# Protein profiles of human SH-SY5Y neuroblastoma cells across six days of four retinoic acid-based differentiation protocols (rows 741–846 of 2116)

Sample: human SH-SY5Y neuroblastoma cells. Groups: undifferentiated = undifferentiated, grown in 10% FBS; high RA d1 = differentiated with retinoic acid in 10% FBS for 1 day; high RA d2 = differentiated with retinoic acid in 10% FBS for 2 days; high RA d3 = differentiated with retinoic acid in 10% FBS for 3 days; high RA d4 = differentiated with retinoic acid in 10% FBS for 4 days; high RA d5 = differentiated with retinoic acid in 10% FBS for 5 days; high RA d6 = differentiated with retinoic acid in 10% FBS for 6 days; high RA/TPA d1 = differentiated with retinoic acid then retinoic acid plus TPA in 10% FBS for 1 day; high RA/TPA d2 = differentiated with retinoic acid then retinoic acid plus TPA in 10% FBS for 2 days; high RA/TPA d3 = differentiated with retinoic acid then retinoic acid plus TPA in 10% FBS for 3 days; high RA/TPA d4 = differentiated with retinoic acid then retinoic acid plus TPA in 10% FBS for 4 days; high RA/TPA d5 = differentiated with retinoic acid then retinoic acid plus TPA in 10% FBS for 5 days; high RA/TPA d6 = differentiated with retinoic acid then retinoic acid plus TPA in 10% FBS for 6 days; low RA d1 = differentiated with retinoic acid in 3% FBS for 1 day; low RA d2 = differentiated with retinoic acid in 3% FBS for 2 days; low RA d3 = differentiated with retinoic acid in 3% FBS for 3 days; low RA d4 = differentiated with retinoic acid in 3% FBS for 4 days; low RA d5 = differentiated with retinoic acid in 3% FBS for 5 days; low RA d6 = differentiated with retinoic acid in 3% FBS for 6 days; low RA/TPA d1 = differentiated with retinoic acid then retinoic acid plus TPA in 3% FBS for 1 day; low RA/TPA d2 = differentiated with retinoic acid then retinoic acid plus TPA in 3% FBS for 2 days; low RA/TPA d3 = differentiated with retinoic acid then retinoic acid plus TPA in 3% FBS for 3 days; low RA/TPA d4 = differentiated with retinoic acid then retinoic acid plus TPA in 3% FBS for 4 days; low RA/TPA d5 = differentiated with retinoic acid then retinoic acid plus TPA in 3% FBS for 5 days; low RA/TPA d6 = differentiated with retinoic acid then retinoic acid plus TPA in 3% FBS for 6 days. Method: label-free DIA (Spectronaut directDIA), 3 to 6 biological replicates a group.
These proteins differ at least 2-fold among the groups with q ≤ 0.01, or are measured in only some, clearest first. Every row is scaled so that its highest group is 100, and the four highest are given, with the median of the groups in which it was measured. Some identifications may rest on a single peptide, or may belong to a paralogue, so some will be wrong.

gene name,accession,protein name,levels
H1-5,P16401,Histone H1.5,"undifferentiated (100), low RA/TPA d1 (79), low RA d1 (76), high RA/TPA d1 (67), median of 25 (54)"
KIF22,Q14807,Kinesin-like protein KIF22,"high RA d5 (100), high RA d6 (88), low RA d6 (87), high RA d1 (78), median of 25 (43)"
SYPL1,Q16563,Synaptophysin-like protein 1,"low RA/TPA d1 (100), undifferentiated (98), high RA/TPA d1 (93), high RA d3 (93), median of 25 (68)"
REXO4,Q9GZR2,RNA exonuclease 4,"undifferentiated (100), high RA d1 (79), low RA/TPA d1 (75), low RA d1 (68), median of 25 (43)"
SLC25A11,Q02978,Mitochondrial 2-oxoglutarate/malate carrier protein,"high RA d3 (100), high RA d6 (73), high RA d4 (72), high RA/TPA d2 (72), median of 25 (51)"
NACA,E9PAV3,"Nascent polypeptide-associated complex subunit alpha, muscle-specific form","undifferentiated (100), high RA/TPA d1 (95), high RA d1 (79), low RA/TPA d1 (77), median of 25 (60)"
MAT2B,Q9NZL9,Methionine adenosyltransferase 2 subunit beta,"undifferentiated (100), low RA/TPA d1 (87), low RA d1 (87), high RA d1 (83), median of 25 (76)"
RRAS,P10301,Ras-related protein R-Ras,"high RA d6 (100), high RA/TPA d6 (84), high RA d3 (76), high RA d5 (73), median of 25 (55)"
SLC27A3,Q5K4L6,Long-chain fatty acid transport protein 3,"high RA d3 (100), high RA d6 (85), high RA/TPA d6 (75), low RA d2 (48), median of 25 (31)"
MYT1,Q01538,Myelin transcription factor 1,"high RA/TPA d6 (100), low RA d5 (100), low RA/TPA d6 (87), low RA d6 (86), median of 25 (68)"
TIPIN,Q9BVW5,TIMELESS-interacting protein,"high RA d1 (100), undifferentiated (86), high RA/TPA d1 (85), low RA d6 (71), median of 25 (47)"
VSNL1,P62760,Visinin-like protein 1,"undifferentiated (100), low RA/TPA d1 (97), low RA/TPA d4 (91), low RA d1 (83), median of 25 (57)"
RAB4B,P61018,Ras-related protein Rab-4B,"high RA/TPA d6 (100), high RA/TPA d5 (72), low RA d6 (65), high RA d6 (62), median of 25 (49)"
IRF2BP2,Q7Z5L9,Interferon regulatory factor 2-binding protein 2,"undifferentiated (100), high RA d1 (71), high RA d2 (65), high RA/TPA d3 (64), median of 25 (53)"
NUDT10,Q8NFP7,Diphosphoinositol polyphosphate phosphohydrolase 3-alpha,"undifferentiated (100), high RA/TPA d4 (80), low RA/TPA d1 (79), high RA/TPA d1 (77), median of 25 (62)"
SPCS3,P61009,Signal peptidase complex subunit 3,"high RA/TPA d5 (100), high RA/TPA d6 (89), low RA/TPA d6 (85), low RA d2 (82), median of 25 (71)"
ANXA1,P04083,Annexin A1,"high RA d5 (100), high RA d6 (81), high RA/TPA d3 (71), high RA d2 (67), median of 25 (51)"
RPS11,P62280,Small ribosomal subunit protein uS17,"undifferentiated (100), high RA d1 (73), high RA/TPA d4 (71), low RA/TPA d1 (71), median of 25 (59)"
KNOP1,Q1ED39,Lysine-rich nucleolar protein 1,"undifferentiated (100), high RA d1 (85), low RA d1 (83), high RA/TPA d1 (82), median of 25 (66)"
PPME1,Q9Y570,Protein phosphatase methylesterase 1,"high RA/TPA d4 (100), low RA/TPA d4 (90), low RA/TPA d3 (89), low RA/TPA d2 (88), median of 25 (76)"
RUSF1,Q96GQ5,RUS family member 1,"high RA d3 (100), high RA/TPA d6 (99), high RA d6 (82), high RA/TPA d5 (67), median of 25 (42)"
PSMC3IP,Q9P2W1,Homologous-pairing protein 2 homolog,"low RA d5 (100), low RA d6 (94), low RA/TPA d3 (79), high RA d1 (71), median of 25 (62)"
FUCA2,Q9BTY2,Plasma alpha-L-fucosidase,"low RA/TPA d6 (100), high RA d6 (97), low RA d6 (97), high RA/TPA d5 (89), median of 25 (66)"
CFDP1,Q9UEE9,Craniofacial development protein 1,"undifferentiated (100), high RA/TPA d3 (97), low RA d4 (96), low RA/TPA d3 (95), median of 25 (83)"
KIF4A,O95239,Chromosome-associated kinesin KIF4A,"low RA d6 (100), high RA d1 (71), high RA d6 (62), low RA d1 (61), median of 25 (36)"
SAAL1,Q96ER3,Protein SAAL1,"undifferentiated (100), high RA d2 (99), high RA/TPA d1 (95), high RA d3 (92), median of 25 (75)"
TIMM29,Q9BSF4,Mitochondrial import inner membrane translocase subunit Tim29,"high RA d6 (100), low RA d6 (88), low RA d5 (77), high RA d2 (71), median of 25 (61)"
MRPL33,O75394,Large ribosomal subunit protein bL33m,"high RA d6 (100), high RA/TPA d2 (91), low RA d2 (86), low RA/TPA d1 (82), median of 25 (45)"
KIFC1,Q9BW19,Kinesin-like protein KIFC1,"high RA d1 (100), high RA/TPA d5 (96), low RA d6 (96), high RA d6 (93), median of 25 (61)"
RPS18,P62269,Small ribosomal subunit protein uS13,"undifferentiated (100), low RA/TPA d2 (77), high RA d1 (76), low RA/TPA d1 (73), median of 25 (63)"
RPL36,Q9Y3U8,Large ribosomal subunit protein eL36,"undifferentiated (100), low RA/TPA d1 (82), high RA/TPA d1 (81), low RA/TPA d2 (81), median of 25 (71)"
ELOF1,P60002,Transcription elongation factor 1 homolog,"low RA d5 (100), high RA/TPA d1 (97), low RA/TPA d1 (95), undifferentiated (94), median of 25 (63)"
AGTPBP1,Q9UPW5,Cytosolic carboxypeptidase 1,"low RA d5 (100), low RA d3 (82), low RA/TPA d2 (75), low RA d4 (75), median of 25 (62)"
PKP4/CTNND2,Q99569,Plakophilin-4,"high RA d3 (100), high RA/TPA d2 (97), low RA d1 (64), low RA d5 (61), median of 14 (42)"
ENDOD1,O94919,Endonuclease domain-containing 1 protein,"high RA/TPA d6 (100), high RA/TPA d5 (70), high RA d6 (56), high RA/TPA d4 (47), median of 23 (27)"
PTCD3,Q96EY7,Small ribosomal subunit protein mS39,"high RA d3 (100), low RA/TPA d3 (98), low RA/TPA d1 (97), low RA d1 (97), median of 25 (76)"
PHAX,Q9H814,Phosphorylated adapter RNA export protein,"undifferentiated (100), high RA d1 (87), low RA/TPA d6 (67), high RA/TPA d4 (65), median of 25 (56)"
DOHH,Q9BU89,Deoxyhypusine hydroxylase,"undifferentiated (100), high RA/TPA d1 (97), low RA/TPA d1 (75), high RA d1 (63), median of 25 (36)"
HSP90B1,P14625,Endoplasmin,"high RA/TPA d6 (100), high RA/TPA d5 (90), low RA/TPA d6 (85), low RA/TPA d5 (82), median of 25 (59)"
PDCD11,Q14690,Protein RRP5 homolog,"undifferentiated (100), high RA d5 (92), high RA d6 (80), low RA d6 (70), median of 25 (46)"
ANXA7,P20073,Annexin A7,"low RA d4 (100), low RA/TPA d6 (86), low RA d3 (85), low RA d5 (83), median of 25 (73)"
DDC,P20711,Aromatic-L-amino-acid decarboxylase,"low RA d6 (100), low RA d5 (94), low RA d2 (88), low RA d3 (86), median of 25 (57)"
TMEM102,Q8N9M5,Transmembrane protein 102,"high RA/TPA d5 (100), high RA/TPA d4 (92), low RA/TPA d4 (89), low RA/TPA d3 (78), median of 25 (56)"
DCAF13,Q9NV06,DDB1- and CUL4-associated factor 13,"undifferentiated (100), high RA d1 (89), high RA d5 (74), low RA d1 (67), median of 25 (49)"
CIP2A,Q8TCG1,Protein CIP2A,"high RA d1 (100), high RA/TPA d2 (95), high RA/TPA d1 (95), high RA d2 (93), median of 25 (62)"
FANCI,Q9NVI1,Fanconi anemia group I protein,"high RA d1 (100), undifferentiated (88), high RA/TPA d2 (82), high RA d2 (82), median of 25 (62)"
GEMIN6,Q8WXD5,Gem-associated protein 6,"undifferentiated (100), high RA/TPA d1 (86), low RA/TPA d1 (82), low RA d1 (78), median of 25 (64)"
RWDD1,Q9H446,RWD domain-containing protein 1,"low RA/TPA d1 (100), high RA d4 (65), low RA d1 (58), low RA/TPA d3 (56), median of 21 (35)"
LLPH,Q9BRT6,Protein LLP homolog,"undifferentiated (100), low RA/TPA d1 (90), low RA d1 (82), high RA/TPA d1 (77), median of 25 (59)"
RPS13,P62277,Small ribosomal subunit protein uS15,"undifferentiated (100), high RA/TPA d1 (74), low RA/TPA d1 (71), high RA d1 (69), median of 25 (60)"
PHYHIPL,Q96FC7,Phytanoyl-CoA hydroxylase-interacting protein-like,"high RA/TPA d5 (100), undifferentiated (94), high RA/TPA d6 (85), high RA/TPA d4 (84), median of 25 (66)"
ARL8A,Q96BM9,ADP-ribosylation factor-like protein 8A,"low RA d6 (100), high RA d6 (88), high RA/TPA d6 (83), high RA d3 (78), median of 25 (62)"
PDLIM1,O00151,PDZ and LIM domain protein 1,"undifferentiated (100), high RA/TPA d1 (88), low RA/TPA d1 (86), high RA/TPA d2 (73), median of 25 (52)"
EML5,Q05BV3,Echinoderm microtubule-associated protein-like 5,"high RA/TPA d6 (100), low RA/TPA d4 (99), low RA/TPA d5 (99), high RA d6 (97), median of 25 (59)"
PRKD2,Q9BZL6,Serine/threonine-protein kinase D2,"high RA/TPA d6 (100), high RA d3 (97), high RA/TPA d3 (96), low RA d3 (93), median of 25 (81)"
KIAA2013,Q8IYS2,Uncharacterized protein KIAA2013,"high RA d6 (100), high RA d5 (90), low RA d2 (64), high RA d3 (64), median of 25 (48)"
CDIPT,O14735,CDP-diacylglycerol--inositol 3-phosphatidyltransferase,"high RA d3 (100), high RA d6 (62), low RA d6 (41), high RA/TPA d6 (38), median of 25 (24)"
BRD3,Q15059,Bromodomain-containing protein 3,"high RA d3 (100), low RA d1 (93), high RA d1 (87), low RA/TPA d3 (83), median of 25 (72)"
CLVS2,Q5SYC1,Clavesin-2,"high RA/TPA d6 (100), low RA/TPA d6 (89), high RA/TPA d5 (68), low RA/TPA d5 (57), median of 21 (37)"
TANC2,Q9HCD6,Protein TANC2,"high RA/TPA d6 (100), low RA/TPA d3 (92), low RA/TPA d5 (87), low RA/TPA d6 (86), median of 25 (64)"
CDC123,O75794,Translation initiation factor eIF2 assembly protein,"undifferentiated (100), high RA/TPA d1 (96), low RA/TPA d4 (93), high RA d1 (93), median of 25 (66)"
EXTL2,Q9UBQ6,Exostosin-like 2,"low RA d5 (100), high RA d6 (99), low RA d6 (89), low RA/TPA d2 (89), median of 25 (72)"
MAX,P61244,Protein max,"undifferentiated (100), low RA d1 (95), high RA d1 (93), low RA/TPA d1 (87), median of 25 (66)"
TMEM63B,Q5T3F8,Mechanosensitive cation channel TMEM63B,"high RA/TPA d6 (100), low RA/TPA d6 (84), high RA/TPA d5 (79), low RA/TPA d5 (78), median of 25 (57)"
HS2ST1,Q7LGA3,Heparan sulfate 2-O-sulfotransferase 1,"high RA d6 (100), high RA d2 (71), high RA d5 (67), high RA/TPA d6 (65), median of 25 (49)"
SCRIB,A0A0G2JPP5,Protein scribble homolog,"high RA d6 (100), high RA d4 (93), high RA/TPA d2 (92), low RA d5 (85), median of 25 (80)"
MSRB2,Q9Y3D2,"Methionine-R-sulfoxide reductase B2, mitochondrial","undifferentiated (100), high RA d6 (71), high RA/TPA d5 (68), high RA d5 (53), median of 25 (44)"
GNAS,Q5JWF2,Guanine nucleotide-binding protein G(s) subunit alpha isoforms XLas,"high RA/TPA d6 (100), high RA d6 (92), low RA/TPA d5 (85), low RA/TPA d6 (83), median of 25 (60)"
MYO1D,O94832,Unconventional myosin-Id,"high RA/TPA d6 (100), high RA/TPA d5 (84), low RA/TPA d6 (66), high RA d6 (56), median of 25 (41)"
PGM3,O95394,Phosphoacetylglucosamine mutase,"high RA/TPA d4 (100), high RA/TPA d5 (91), low RA/TPA d6 (89), low RA/TPA d5 (89), median of 25 (65)"
C5orf22,Q49AR2,UPF0489 protein C5orf22,"high RA/TPA d1 (100), undifferentiated (99), low RA/TPA d1 (92), low RA d1 (84), median of 25 (65)"
ERLEC1,Q96DZ1,Endoplasmic reticulum lectin 1,"high RA/TPA d6 (100), low RA/TPA d6 (83), high RA d6 (76), high RA/TPA d5 (72), median of 25 (57)"
MVK,Q03426,Mevalonate kinase,"low RA/TPA d2 (100), low RA/TPA d3 (94), low RA d3 (85), low RA d4 (82), median of 25 (66)"
CYP26B1,Q9NR63,Cytochrome P450 26B1,"high RA d4 (100), low RA d5 (94), high RA d5 (92), high RA/TPA d2 (86), median of 24 (57)"
TPT1,P13693,Translationally-controlled tumor protein,"high RA/TPA d4 (100), high RA/TPA d1 (97), low RA/TPA d4 (96), undifferentiated (91), median of 25 (70)"
PRIM2,P49643,DNA primase large subunit,"high RA d1 (100), high RA/TPA d1 (98), low RA d1 (79), low RA/TPA d2 (75), median of 25 (55)"
GNPAT,O15228,Dihydroxyacetone phosphate acyltransferase,"low RA d2 (100), high RA/TPA d2 (97), high RA d4 (95), high RA d2 (94), median of 25 (74)"
GOPC,Q9HD26,Golgi-associated PDZ and coiled-coil motif-containing protein,"high RA d4 (100), high RA/TPA d4 (98), high RA d1 (96), high RA/TPA d1 (93), median of 25 (78)"
HEBP1,Q9NRV9,Heme-binding protein 1,"low RA d6 (100), low RA/TPA d6 (99), high RA/TPA d6 (92), high RA d6 (91), median of 25 (80)"
SSRP1,Q08945,FACT complex subunit SSRP1,"undifferentiated (100), low RA/TPA d1 (86), high RA/TPA d1 (85), low RA d1 (85), median of 25 (69)"
RNF213,Q63HN8,E3 ubiquitin-protein ligase RNF213,"high RA/TPA d6 (100), low RA/TPA d6 (96), high RA/TPA d5 (88), low RA/TPA d5 (85), median of 25 (69)"
ARSB,P15848,Arylsulfatase B,"high RA d6 (100), high RA d4 (81), low RA d6 (77), low RA d5 (66), median of 25 (59)"
BOP1,Q14137,Ribosome biogenesis protein BOP1,"undifferentiated (100), low RA d1 (81), high RA d1 (80), low RA/TPA d1 (73), median of 25 (57)"
ARVCF,O00192,Splicing regulator ARVCF,"low RA/TPA d5 (100), low RA d2 (94), low RA d1 (92), low RA d5 (89), median of 25 (77)"
ATP5MJ,P56378,"ATP synthase F(0) complex subunit j, mitochondrial","high RA d3 (100), high RA d4 (66), high RA d6 (64), low RA d3 (61), median of 25 (43)"
NOC2L,Q9Y3T9,Nucleolar complex protein 2 homolog,"undifferentiated (100), low RA d1 (83), high RA d1 (82), high RA d5 (77), median of 25 (60)"
TPX2,Q9ULW0,Targeting protein for Xklp2,"high RA d1 (100), undifferentiated (75), high RA/TPA d1 (75), high RA d5 (73), median of 25 (48)"
PARP1,P09874,Poly [ADP-ribose] polymerase 1,"high RA/TPA d6 (100), high RA d6 (97), high RA d5 (96), low RA d6 (84), median of 25 (57)"
CHID1,Q9BWS9,Chitinase domain-containing protein 1,"high RA d6 (100), high RA/TPA d6 (90), low RA d6 (82), high RA d5 (79), median of 25 (69)"
DHCR7,Q9UBM7,7-dehydrocholesterol reductase,"high RA d3 (100), low RA d6 (74), low RA d3 (61), low RA d5 (54), median of 25 (33)"
ENPP2,Q13822,Autotaxin,"low RA d6 (100), low RA d5 (93), low RA d4 (81), high RA/TPA d3 (59), median of 25 (40)"
PDIA5,Q14554,Protein disulfide-isomerase A5,"high RA/TPA d6 (100), high RA d6 (91), high RA/TPA d5 (77), high RA d5 (64), median of 25 (38)"
RPS4X,P62701,"Small ribosomal subunit protein eS4, X isoform","undifferentiated (100), high RA d1 (77), high RA/TPA d1 (77), low RA/TPA d2 (76), median of 25 (63)"
NT5C3A,Q9H0P0,Cytosolic 5'-nucleotidase 3A,"low RA d6 (100), high RA d6 (76), high RA/TPA d5 (73), high RA d5 (73), median of 25 (49)"
TMCO1,Q9UM00,Calcium load-activated calcium channel,"high RA d3 (100), high RA d6 (37), low RA d6 (33), low RA d3 (30), median of 25 (16)"
IDH3B,O43837,"Isocitrate dehydrogenase [NAD] subunit beta, mitochondrial","high RA d6 (100), high RA/TPA d6 (88), high RA d4 (82), high RA/TPA d5 (78), median of 25 (57)"
NCDN,Q9UBB6,Neurochondrin,"undifferentiated (100), high RA/TPA d1 (90), low RA/TPA d2 (85), high RA d1 (81), median of 25 (63)"
ATP6V0D1,P61421,V-type proton ATPase subunit d 1,"low RA/TPA d5 (100), low RA/TPA d6 (99), low RA/TPA d4 (90), low RA d6 (90), median of 25 (76)"
SLC7A1,P30825,High affinity cationic amino acid transporter 1,"high RA/TPA d1 (100), low RA/TPA d1 (91), high RA d1 (83), low RA d1 (79), median of 25 (55)"
SIN3A,Q96ST3,Paired amphipathic helix protein Sin3a,"high RA/TPA d6 (100), high RA/TPA d5 (89), high RA d6 (81), low RA d6 (74), median of 25 (57)"
ARL6IP6,Q8N6S5,ADP-ribosylation factor-like protein 6-interacting protein 6,"high RA d3 (100), low RA d3 (49), high RA/TPA d1 (39), high RA d1 (28), median of 23 (17)"
TBL2,Q9Y4P3,Transducin beta-like protein 2,"high RA d6 (100), high RA d3 (100), high RA/TPA d6 (90), high RA/TPA d5 (82), median of 25 (58)"
MPZL1,Q9UEL6,Myelin protein zero-like protein 1,"high RA d6 (100), high RA d3 (98), low RA d3 (92), high RA/TPA d3 (70), median of 25 (46)"
UBE2K,P61086,Ubiquitin-conjugating enzyme E2 K,"low RA/TPA d2 (100), low RA/TPA d3 (99), undifferentiated (99), low RA d4 (95), median of 25 (86)"
NASP,P49321,Nuclear autoantigenic sperm protein,"undifferentiated (100), high RA/TPA d4 (92), high RA/TPA d3 (91), low RA d4 (86), median of 25 (79)"
RIOK1,Q9BRS2,Serine/threonine-protein kinase RIO1,"undifferentiated (100), low RA/TPA d1 (83), high RA d1 (76), high RA/TPA d1 (72), median of 25 (48)"